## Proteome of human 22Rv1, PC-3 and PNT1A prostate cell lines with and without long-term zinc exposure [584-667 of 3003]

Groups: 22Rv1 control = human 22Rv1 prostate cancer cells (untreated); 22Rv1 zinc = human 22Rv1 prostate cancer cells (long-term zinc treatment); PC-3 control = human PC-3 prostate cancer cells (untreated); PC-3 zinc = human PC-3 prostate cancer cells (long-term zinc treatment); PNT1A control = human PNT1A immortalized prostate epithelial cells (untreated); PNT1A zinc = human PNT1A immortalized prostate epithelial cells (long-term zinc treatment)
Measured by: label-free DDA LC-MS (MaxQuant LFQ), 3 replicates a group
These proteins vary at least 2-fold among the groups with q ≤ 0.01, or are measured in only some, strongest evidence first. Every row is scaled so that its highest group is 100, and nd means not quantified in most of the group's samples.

| symbol | description | 22Rv1 control | 22Rv1 zinc | PC-3 control | PC-3 zinc | PNT1A control | PNT1A zinc |
| --- | --- | --- | --- | --- | --- | --- | --- |
| RAI14 | Ankycorbin | 31 | 15 | 74 | 100 | 69 | 79 |
| SYNGR1 | Synaptogyrin-1 | 11 | 19 | 65 | nd | 31 | 100 |
| LRRC59 | Leucine-rich repeat-containing protein 59 | 25 | 27 | 100 | 88 | 28 | 33 |
| GMPPB | Mannose-1-phosphate guanylyltransferase catalytic subunit beta | 84 | 100 | 75 | 60 | 25 | 28 |
| RACGAP1 | Rac GTPase-activating protein 1 | 29 | 100 | 9 | 39 | 98 | 92 |
| NMNAT1 | Nicotinamide/nicotinic acid mononucleotide adenylyltransferase 1 | 88 | 100 | 54 | 54 | 15 | 20 |
| ACBD5 | Acyl-CoA-binding domain-containing protein 5 | 70 | 100 | 15 | 21 | 15 | 13 |
| UBA6 | Ubiquitin-like modifier-activating enzyme 6 | 36 | 38 | 73 | 100 | 54 | 30 |
| GRN | Progranulin | nd | 100 | 42 | 23 | 9 | 6 |
| FKBP15 | FK506-binding protein 15 | 36 | 32 | 25 | 34 | 100 | 91 |
| GALM | Galactose mutarotase | 19 | 15 | 77 | 100 | 60 | 32 |
| FAM162A | Protein FAM162A | 100 | 98 | 79 | 64 | 19 | 19 |
| IFIT1 | Antiviral innate immune response effector IFIT1 | nd | nd | 7 | 55 | 44 | 100 |
| NUDT16L1 | Tudor-interacting repair regulator protein | 100 | 73 | 22 | 9 | 27 | 73 |
| OLA1 | Obg-like ATPase 1 | 29 | 31 | 100 | 94 | 86 | 92 |
| STAT2 | Signal transducer and activator of transcription 2 | 17 | 13 | 67 | 100 | 98 | 49 |
| PLCG1 | 1-phosphatidylinositol 4,5-bisphosphate phosphodiesterase gamma-1 | 12 | 7 | 100 | 24 | 81 | 91 |
| ASAH1 | Acid ceramidase | 50 | 100 | 30 | 57 | 19 | 10 |
| MCM7 | DNA replication licensing factor MCM7 | 31 | 27 | 19 | 27 | 100 | 70 |
| CHMP2B | Charged multivesicular body protein 2b | 50 | 50 | 70 | 100 | 23 | 17 |
| GPD2 | Glycerol-3-phosphate dehydrogenase, mitochondrial | 33 | 24 | 100 | 98 | 34 | 30 |
| MME | Neprilysin | 14 | 11 | nd | nd | 100 | 94 |
| FHL2 | Four and a half LIM domains protein 2 | 9 | 9 | 50 | 100 | 49 | 97 |
| ADO | 2-aminoethanethiol dioxygenase | 18 | 13 | 70 | 100 | 9 | 10 |
| PLD3 | 5'-3' exonuclease PLD3 | 17 | 38 | 23 | 19 | 100 | 70 |
| MPC2 | Mitochondrial pyruvate carrier 2 | 41 | 17 | 26 | 50 | 50 | 100 |
| ERGIC3 | Endoplasmic reticulum-Golgi intermediate compartment protein 3 | 16 | 16 | 64 | 100 | 28 | 20 |
| ITGB5 | Integrin beta-5 | 41 | 100 | 12 | 11 | nd | 27 |
| NHERF2 | Na(+)/H(+) exchange regulatory cofactor NHE-RF2 | 25 | 23 | 100 | 35 | 14 | 20 |
| TRIM36 | E3 ubiquitin-protein ligase TRIM36 | 100 | 87 | nd | nd | 6 | nd |
| NUP210 | Nuclear pore membrane glycoprotein 210 | 100 | 98 | 51 | 35 | 26 | 36 |
| ZMYM3 | Zinc finger MYM-type protein 3 | 45 | 19 | 20 | 14 | 73 | 100 |
| SUPV3L1 | ATP-dependent RNA helicase SUPV3L1, mitochondrial | 37 | 38 | 72 | 100 | 19 | 33 |
| EML4 | Echinoderm microtubule-associated protein-like 4 | 28 | 25 | 36 | 54 | 100 | 81 |
| EMC1 | ER membrane protein complex subunit 1 | 26 | 31 | 100 | 88 | 47 | 54 |
| ACAT2 | Acetyl-CoA acetyltransferase, cytosolic | 70 | 42 | 23 | 26 | 85 | 100 |
| LRRC47 | Leucine-rich repeat-containing protein 47 | 59 | 58 | 88 | 100 | 33 | 35 |
| PC | Pyruvate carboxylase, mitochondrial | 100 | 53 | 42 | 4 | 15 | 23 |
| MCM6 | DNA replication licensing factor MCM6 | 32 | 28 | 21 | 29 | 100 | 68 |
| PKM | Pyruvate kinase PKM | 31 | 27 | 100 | 61 | 70 | 79 |
| RRM2 | Ribonucleoside-diphosphate reductase subunit M2 | 14 | 22 | 13 | 10 | 86 | 100 |
| NAMPT | Nicotinamide phosphoribosyltransferase | 17 | 23 | 29 | 100 | 65 | 35 |
| PANK4 | 4'-phosphopantetheine phosphatase | 50 | 34 | 100 | 45 | 17 | 19 |
| GOSR2 | Golgi SNAP receptor complex member 2 | 20 | 13 | 100 | 76 | 47 | 53 |
| DUT | Deoxyuridine 5'-triphosphate nucleotidohydrolase, mitochondrial | 65 | 60 | 16 | 17 | 100 | 68 |
| MAGED1 | Melanoma-associated antigen D1 | 20 | 6 | 100 | 11 | 12 | 25 |
| GLUD1 | Glutamate dehydrogenase 1, mitochondrial | 100 | 77 | 38 | 25 | 31 | 55 |
| COQ8A | Atypical kinase COQ8A, mitochondrial | 100 | 95 | 24 | 21 | 27 | 30 |
| PPAN | Suppressor of SWI4 1 homolog | 49 | 57 | 91 | 100 | 20 | 36 |
| TRAM1 | Translocating chain-associated membrane protein 1 | 15 | 18 | 79 | 100 | 34 | 19 |
| UGGT1 | UDP-glucose:glycoprotein glucosyltransferase 1 | 25 | 27 | 47 | 51 | 100 | 62 |
| TUBB3 | Tubulin beta-3 chain | 100 | 65 | 43 | 29 | 14 | 26 |
| NT5C2 | Cytosolic purine 5'-nucleotidase | 23 | 26 | 100 | 100 | 79 | 97 |
| CRABP1 | Cellular retinoic acid-binding protein 1 | 23 | 100 | 10 | 37 | 98 | nd |
| PBRM1 | Protein polybromo-1 | 100 | 91 | 19 | 27 | 43 | 30 |
| DNAJC9 | DnaJ homolog subfamily C member 9 | 30 | 26 | 66 | 100 | 29 | 41 |
| TES | Testin | 35 | 45 | 57 | 100 | 16 | 26 |
| OAT | Ornithine aminotransferase, mitochondrial | 21 | 15 | 68 | 100 | 31 | 59 |
| STAU1 | Double-stranded RNA-binding protein Staufen homolog 1 | 34 | 28 | 51 | 48 | 100 | 92 |
| TAX1BP1 | Tax1-binding protein 1 | 3 | 100 | 4 | 13 | nd | 4 |
| FN3K | Fructosamine-3-kinase | 100 | 94 | 40 | 19 | 12 | 17 |
| CKAP2 | Cytoskeleton-associated protein 2 | 21 | 20 | 10 | 19 | 100 | 96 |
| TMX1 | Thioredoxin-related transmembrane protein 1 | 27 | 25 | 83 | 100 | 40 | 36 |
| SURF1 | Surfeit locus protein 1 | 54 | 100 | 18 | nd | 53 | 48 |
| PEBP1 | Phosphatidylethanolamine-binding protein 1 | 100 | 73 | 35 | 26 | 36 | 29 |
| MAP4 | Microtubule-associated protein 4 | 85 | 73 | 100 | 72 | 30 | 30 |
| CLIC3 | Chloride intracellular channel protein 3 | 42 | 49 | nd | 8 | 100 | 30 |
| BAZ2A | Bromodomain adjacent to zinc finger domain protein 2A | 88 | 100 | 17 | 22 | 40 | 43 |
| SH3GLB1 | Endophilin-B1 | 21 | 36 | 84 | 74 | 91 | 100 |
| HOOK1 | Protein Hook homolog 1 | 55 | 100 | 13 | 31 | nd | 7 |
| ITGA6 | Integrin alpha-6 | nd | nd | 100 | 16 | 20 | 16 |
| LIMCH1 | LIM and calponin homology domains-containing protein 1 | 16 | 11 | nd | 100 | 44 | 40 |
| FBXO7 | F-box only protein 7 | 30 | 38 | 27 | 13 | 100 | 83 |
| ACAT1 | Acetyl-CoA acetyltransferase, mitochondrial | 75 | 100 | 83 | 88 | 27 | 32 |
| YAP1 | Transcriptional coactivator YAP1 | 11 | 20 | 43 | 42 | 100 | 60 |
| MACROH2A2 | Core histone macro-H2A.2 | 50 | 35 | 71 | 100 | 16 | 54 |
| PPWD1 | Peptidylprolyl isomerase domain and WD repeat-containing protein 1 | 52 | 59 | 17 | 10 | 100 | 85 |
| NFKB1 | Nuclear factor NF-kappa-B p105 subunit | 7 | 18 | 39 | 44 | 100 | 27 |
| SPECC1L | Cytospin-A | 10 | 18 | 28 | 59 | 69 | 100 |
| MYO1D | Unconventional myosin-Id | 100 | 54 | 65 | 42 | nd | 5 |
| CALCOCO2 | Calcium-binding and coiled-coil domain-containing protein 2 | nd | 100 | 6 | 6 | 10 | 4 |
| OXSR1 | Serine/threonine-protein kinase OSR1 | 99 | 91 | 100 | 97 | 30 | 38 |
| SAR1A | Small COPII coat GTPase SAR1A | 23 | 28 | 74 | 100 | 23 | 29 |
| PGK1 | Phosphoglycerate kinase 1 | 36 | 29 | 90 | 100 | 31 | 55 |